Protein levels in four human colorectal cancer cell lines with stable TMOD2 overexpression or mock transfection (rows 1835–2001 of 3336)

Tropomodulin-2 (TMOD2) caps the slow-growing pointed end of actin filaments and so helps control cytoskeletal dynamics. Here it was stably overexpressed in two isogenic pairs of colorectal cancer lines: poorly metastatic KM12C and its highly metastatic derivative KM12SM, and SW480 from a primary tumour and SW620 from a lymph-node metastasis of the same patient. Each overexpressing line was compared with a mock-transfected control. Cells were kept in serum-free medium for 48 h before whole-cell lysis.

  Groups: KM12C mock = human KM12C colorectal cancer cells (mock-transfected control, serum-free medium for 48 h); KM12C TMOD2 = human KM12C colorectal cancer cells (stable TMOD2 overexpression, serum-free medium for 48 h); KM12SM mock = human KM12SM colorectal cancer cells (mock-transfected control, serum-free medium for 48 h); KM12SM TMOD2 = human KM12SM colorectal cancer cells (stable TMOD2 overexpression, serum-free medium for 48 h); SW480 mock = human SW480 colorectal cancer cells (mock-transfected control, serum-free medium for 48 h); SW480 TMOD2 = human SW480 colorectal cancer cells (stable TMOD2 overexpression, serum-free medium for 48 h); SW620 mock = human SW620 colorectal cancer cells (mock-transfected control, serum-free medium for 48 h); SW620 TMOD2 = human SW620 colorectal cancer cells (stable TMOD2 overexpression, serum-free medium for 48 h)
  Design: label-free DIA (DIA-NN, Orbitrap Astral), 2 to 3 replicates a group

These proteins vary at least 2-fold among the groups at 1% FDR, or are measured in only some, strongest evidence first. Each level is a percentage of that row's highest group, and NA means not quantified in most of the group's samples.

Gene,Name,KM12C mock,KM12C TMOD2,KM12SM mock,KM12SM TMOD2,SW480 mock,SW480 TMOD2,SW620 mock,SW620 TMOD2
ALKBH2,DNA oxidative demethylase ALKBH2,84,100,58,67,16,19,41,52
SHPK,Sedoheptulokinase,57,65,44,45,77,76,100,98
STUB1,E3 ubiquitin-protein ligase CHIP,100,81,55,38,46,49,53,46
SPINDOC,Spindlin interactor and repressor of chromatin-binding protein,17,NA,NA,NA,70,36,100,60
RIC8A,Chaperone Ric-8A,67,59,46,47,78,70,100,96
LAMC1,Laminin subunit gamma-1,86,100,70,40,52,51,50,29
NUDT4,Diphosphoinositol polyphosphate phosphohydrolase 2,45,37,32,48,48,40,81,100
DNAJC10,DnaJ homolog subfamily C member 10,74,65,100,92,40,48,65,72
PKN2,Serine/threonine-protein kinase N2,100,94,97,88,68,78,48,53
METTL9,Protein-L-histidine N-pros-methyltransferase,34,35,28,36,93,100,32,46
SPATA20,Spermatogenesis-associated protein 20,100,64,56,48,35,42,44,42
FAIM,Fas apoptotic inhibitory molecule 1,31,45,33,27,100,78,41,52
SNX17,Sorting nexin-17,63,75,57,32,95,100,40,63
CAMSAP2,Calmodulin-regulated spectrin-associated protein 2,32,46,46,29,57,73,87,100
NAP1L1,Nucleosome assembly protein 1-like 1,67,65,41,43,83,90,99,100
CDC37L1,Hsp90 co-chaperone Cdc37-like 1,62,81,100,68,37,50,39,19
IAH1,Isoamyl acetate-hydrolyzing esterase 1 homolog,58,66,32,44,87,100,66,70
PARG,Poly(ADP-ribose) glycohydrolase,53,56,48,69,43,45,97,100
RWDD4,RWD domain-containing protein 4,59,69,100,34,52,70,90,86
SEC23IP,SEC23-interacting protein,73,73,71,100,45,55,57,53
PNPO,Pyridoxine-5'-phosphate oxidase,94,90,85,100,51,46,46,44
FAAP100,Fanconi anemia core complex-associated protein 100,58,74,17,54,85,69,90,100
SLC37A4,Glucose-6-phosphate exchanger SLC37A4,74,96,91,64,36,47,87,100
RAMAC,RNA guanine-N7 methyltransferase activating subunit,30,31,18,29,70,100,47,65
TAF7,Transcription initiation factor TFIID subunit 7,100,91,78,91,80,81,38,44
PASK,PAS domain-containing serine/threonine-protein kinase,94,82,100,NA,11,NA,32,28
TMEM126A,Transmembrane protein 126A,68,71,64,100,46,43,81,82
PTPRZ1,Receptor-type tyrosine-protein phosphatase zeta,36,25,63,100,18,13,27,NA
CC2D1A,Coiled-coil and C2 domain-containing protein 1A,88,84,99,100,54,63,48,63
BYSL,Bystin,64,84,83,48,100,94,82,97
CTNNA2,Catenin alpha-2,53,32,21,100,86,48,28,23
DHTKD1,2-oxoadipate dehydrogenase complex component E1,51,49,60,100,43,66,36,39
MYEF2,Myelin expression factor 2,NA,NA,10,NA,71,100,71,99
IRF2BP1,Interferon regulatory factor 2-binding protein 1,37,46,44,52,77,83,100,81
EIF2B5,Translation initiation factor eIF2B subunit epsilon,53,60,47,38,100,86,68,64
SPRY4,Protein sprouty homolog 4,20,15,27,23,100,95,30,30
DGCR6L,Protein DGCR6L,NA,38,20,52,50,90,100,77
RPP25,Ribonuclease P protein subunit p25,100,85,45,60,34,31,60,63
NPM1,Nucleophosmin,43,63,72,46,96,100,85,63
ITSN1,Intersectin-1,45,61,65,100,67,66,36,41
PIR,Pirin,39,45,70,63,54,45,55,100
ITGAV,Integrin alpha-V,75,64,80,63,92,100,38,51
METTL16,RNA N(6)-adenosine-methyltransferase METTL16,47,46,48,52,48,43,100,86
EXOC2,Exocyst complex component 2,57,43,53,48,80,81,95,100
TP53BP1,TP53-binding protein 1,64,67,91,100,38,49,71,63
SORL1,Sortilin-related receptor,27,27,23,39,35,37,100,78
CLIP1,CAP-Gly domain-containing linker protein 1,71,75,84,100,56,56,53,47
ACSM3,"Acyl-coenzyme A synthetase ACSM3, mitochondrial",100,90,62,73,31,22,NA,NA
LPCAT1,Lysophosphatidylcholine acyltransferase 1,100,72,57,49,47,32,61,45
STXBP6,Syntaxin-binding protein 6,74,68,92,100,64,75,21,45
CAPN5,Calpain-5,100,74,31,48,23,26,22,34
CAB39L,Calcium-binding protein 39-like,NA,NA,NA,NA,43,29,27,100
PAAF1,Proteasomal ATPase-associated factor 1,45,56,40,54,82,80,88,100
LGALS8,Galectin-8,33,34,27,31,100,95,44,45
CSK,Tyrosine-protein kinase CSK,81,85,67,58,48,48,88,100
UBE2T,Ubiquitin-conjugating enzyme E2 T,48,69,56,35,56,72,100,94
PHRF1,PHD and RING finger domain-containing protein 1,57,65,29,47,81,76,99,100
SLC25A10,Mitochondrial dicarboxylate carrier,100,98,75,55,61,48,89,97
LSR,Lipolysis-stimulated lipoprotein receptor,93,100,74,77,65,77,41,50
ZFAND1,AN1-type zinc finger protein 1,80,55,64,100,44,36,34,37
HOXB7,Homeobox protein Hox-B7,50,18,NA,NA,100,98,57,91
ZC2HC1A,Zinc finger C2HC domain-containing protein 1A,65,55,23,100,48,55,44,50
ECM1,Extracellular matrix protein 1,30,49,100,16,21,28,37,36
OSBPL1A,Oxysterol-binding protein-related protein 1,100,76,59,98,45,38,33,29
AKT1,RAC-alpha serine/threonine-protein kinase,51,72,48,12,NA,69,100,60
ALG5,Dolichyl-phosphate beta-glucosyltransferase,93,96,95,100,77,81,75,42
VPS25,Vacuolar protein-sorting-associated protein 25,54,50,37,40,60,58,100,79
DLGAP4,Disks large-associated protein 4,100,85,44,33,58,49,61,64
DCAF11,DDB1- and CUL4-associated factor 11,80,97,100,85,40,64,38,36
KDM3B,Lysine-specific demethylase 3B,55,43,56,85,98,100,59,67
UBE2I,SUMO-conjugating enzyme UBC9,49,59,62,74,80,73,94,100
LTN1,E3 ubiquitin-protein ligase listerin,53,49,41,57,97,100,91,81
CHLSN,Protein cholesin,84,59,80,100,68,55,60,42
LGMN,Legumain,42,39,100,69,56,58,39,46
GSDMD,Gasdermin-D,62,58,73,100,48,56,46,37
HSD17B8,(3R)-3-hydroxyacyl-CoA dehydrogenase,44,41,39,59,41,44,71,100
PDSS2,All trans-polyprenyl-diphosphate synthase PDSS2,67,53,79,100,24,34,28,36
NSMF,NMDA receptor synaptonuclear signaling and neuronal migration factor,22,NA,14,32,100,61,26,14
CPT1A,"Carnitine O-palmitoyltransferase 1, liver isoform",100,76,50,59,89,78,73,83
TGFB1I1,Transforming growth factor beta-1-induced transcript 1 protein,32,25,36,NA,100,55,36,29
YBX2,Y-box-binding protein 2,NA,NA,NA,NA,63,100,19,21
CKS1B,Cyclin-dependent kinases regulatory subunit 1,29,61,51,51,100,78,77,97
TSG101,Tumor susceptibility gene 101 protein,83,79,84,100,46,46,79,72
AHCYL2,Adenosylhomocysteinase 3,100,100,55,62,31,31,25,36
VASP,Vasodilator-stimulated phosphoprotein,47,51,68,42,100,87,64,74
SUGP2,SURP and G-patch domain-containing protein 2,95,78,51,62,48,45,89,100
PHAX,Phosphorylated adapter RNA export protein,99,76,46,43,100,94,95,92
APOBEC3C,DNA dC->dU-editing enzyme APOBEC-3C,NA,NA,NA,NA,100,79,24,42
PI4K2A,Phosphatidylinositol 4-kinase type 2-alpha,39,40,42,65,100,91,37,50
CCPG1,Cell cycle progression protein 1,100,81,65,74,22,28,32,31
DDAH2,Putative hydrolase DDAH2,28,66,55,37,25,30,90,100
NEDD4,E3 ubiquitin-protein ligase NEDD4,36,38,47,49,76,100,55,56
INTS13,Integrator complex subunit 13,56,57,51,46,67,73,100,89
PCTP,Phosphatidylcholine transfer protein,100,88,67,75,30,36,46,32
NMNAT3,Nicotinamide/nicotinic acid mononucleotide adenylyltransferase 3,41,34,32,45,59,88,100,98
POLR2G,DNA-directed RNA polymerase II subunit RPB7,43,56,53,44,95,100,79,90
CKAP2,Cytoskeleton-associated protein 2,42,41,78,46,100,99,78,77
PDE8A,"High affinity cAMP-specific and IBMX-insensitive 3',5'-cyclic phosphodiesterase 8A",86,99,54,100,48,43,27,29
NUSAP1,Nucleolar and spindle-associated protein 1,41,36,82,54,93,100,52,83
TMEM97,Sigma intracellular receptor 2,43,71,83,100,47,56,31,53
POLD1,DNA polymerase delta catalytic subunit,53,47,60,100,66,74,50,56
FBXL18,F-box/LRR-repeat protein 18,69,76,88,81,100,91,81,35
S100A16,Protein S100-A16,28,53,96,63,64,64,68,100
ZDHHC20,Palmitoyltransferase ZDHHC20,69,61,73,72,100,65,26,29
TAOK2,Serine/threonine-protein kinase TAO2,98,96,100,85,23,42,43,56
NLN,"Neurolysin, mitochondrial",65,58,88,100,49,48,52,63
WRNIP1,ATPase WRNIP1,59,43,58,72,96,91,100,96
DUS2,tRNA-dihydrouridine(20) synthase [NAD(P)+]-like,51,58,91,86,36,35,82,100
THOC6,THO complex subunit 6,39,47,56,58,82,100,67,79
VGF,Neurosecretory protein VGF,NA,NA,NA,NA,32,100,NA,NA
VPS33B,Vacuolar protein sorting-associated protein 33B,98,100,68,85,42,56,53,55
E2F4,Transcription factor E2F4,31,40,43,41,43,35,90,100
SMARCAD1,SWI/SNF-related matrix-associated actin-dependent regulator of chromatin subfamily A containing DEAD/H box 1,72,56,35,39,39,46,100,93
SLC38A1,Sodium-coupled neutral amino acid symporter 1,41,53,74,100,75,90,79,61
NIPSNAP2,Protein NipSnap homolog 2,69,38,43,54,46,34,100,81
ABCC1,Multidrug resistance-associated protein 1,57,59,100,91,49,46,55,59
GCFC2,Intron Large complex component GCFC2,22,49,99,81,80,93,100,88
PSMB8,Proteasome subunit beta type-8,74,88,100,98,68,67,46,72
CMPK1,UMP-CMP kinase,81,85,100,61,49,49,67,73
GRN,Progranulin,75,100,73,75,64,59,45,32
NOC4L,Nucleolar complex protein 4 homolog,88,100,79,44,96,90,87,93
MICU1,"Calcium uptake protein 1, mitochondrial",100,93,86,94,29,29,49,59
KALRN,Kalirin,47,100,72,40,23,NA,27,NA
GNAI1,Guanine nucleotide-binding protein G(i) subunit alpha-1,100,96,86,48,40,NA,47,28
CCDC127,Coiled-coil domain-containing protein 127,91,41,50,33,63,71,100,94
SLC27A2,Long-chain fatty acid transport protein 2,77,88,82,100,44,52,47,43
NT5C2,Cytosolic purine 5'-nucleotidase,83,82,41,69,92,100,79,68
DNAJA3,"DnaJ homolog subfamily A member 3, mitochondrial",85,100,76,86,45,48,60,61
GSTCD,Glutathione S-transferase C-terminal domain-containing protein,100,99,77,66,42,24,30,24
WASH3P/WASH2P,Putative WAS protein family homolog 3,48,51,39,41,91,100,91,87
KIF20A,Kinesin-like protein KIF20A,51,58,81,33,80,100,47,99
MYSM1,Deubiquitinase MYSM1,100,99,82,61,19,46,69,73
EARS2,"Nondiscriminating glutamyl-tRNA synthetase EARS2, mitochondrial",80,75,71,100,53,49,55,56
AKR1B10,Aldo-keto reductase family 1 member B10,24,43,47,NA,NA,NA,96,100
TRIP12,E3 ubiquitin-protein ligase TRIP12,66,60,53,41,67,74,100,85
NUF2,Kinetochore protein Nuf2,35,41,64,44,77,100,51,89
CKS2,Cyclin-dependent kinases regulatory subunit 2,9,49,NA,27,75,57,76,100
KEAP1,Kelch-like ECH-associated protein 1,81,100,65,69,46,52,68,77
EIF2AK2,"Interferon-induced, double-stranded RNA-activated protein kinase",63,100,52,47,55,68,50,47
ILKAP,Integrin-linked kinase-associated serine/threonine phosphatase 2C,100,91,77,61,66,64,48,46
SPR,Sepiapterin reductase,100,86,55,63,60,67,45,56
C8orf82,UPF0598 protein C8orf82,100,83,85,86,43,40,59,49
CRABP1,Cellular retinoic acid-binding protein 1,NA,NA,NA,NA,17,21,100,24
HAUS6,HAUS augmin-like complex subunit 6,38,37,100,86,91,65,71,61
TIMP1,Metalloproteinase inhibitor 1,100,91,44,32,29,26,67,45
TWF1,Twinfilin-1,80,85,93,91,91,100,46,46
AHCTF1,Protein ELYS,50,62,93,44,94,100,71,87
SRA1,Steroid receptor RNA activator 1,66,88,63,39,99,100,89,79
DNAAF5,Dynein axonemal assembly factor 5,46,56,62,81,88,100,80,65
SLC30A5,Proton-coupled zinc antiporter SLC30A5,67,61,97,100,59,33,52,43
NOP10,H/ACA ribonucleoprotein complex subunit 3,60,58,66,46,59,61,100,69
ITGB7,Integrin beta-7,29,38,59,48,100,76,39,70
THUMPD1,THUMP domain-containing protein 1,83,70,82,100,53,47,71,65
IRGQ,Immunity-related GTPase family Q protein,52,56,46,46,86,100,97,53
AIFM2,Ferroptosis suppressor protein 1,47,61,67,44,73,64,100,80
MRPS12,Small ribosomal subunit protein uS12m,100,79,80,59,43,33,57,58
TBC1D9B,TBC1 domain family member 9B,92,77,87,100,43,51,48,50
DRAP1,Dr1-associated corepressor,47,42,63,39,40,49,81,100
NUDT1,Oxidized purine nucleoside triphosphate hydrolase,39,45,66,49,92,100,49,38
ASMTL,Probable bifunctional dTTP/UTP pyrophosphatase/methyltransferase protein,52,34,54,89,68,75,100,91
DNAJB4,DnaJ homolog subfamily B member 4,62,78,100,78,48,54,37,28
HMGCL,"Hydroxymethylglutaryl-CoA lyase, mitochondrial",100,94,82,84,51,49,47,54
PRKCD,Protein kinase C delta type,47,38,73,72,96,100,58,67
ROCK1,Rho-associated protein kinase 1,56,44,61,58,84,100,68,81
TNPO3,Transportin-3,48,52,71,59,100,90,69,72
KNTC1,Kinetochore-associated protein 1,59,68,97,100,60,54,47,49
CIAO2A,Cytosolic iron-sulfur assembly component 2A,67,91,81,100,36,33,48,50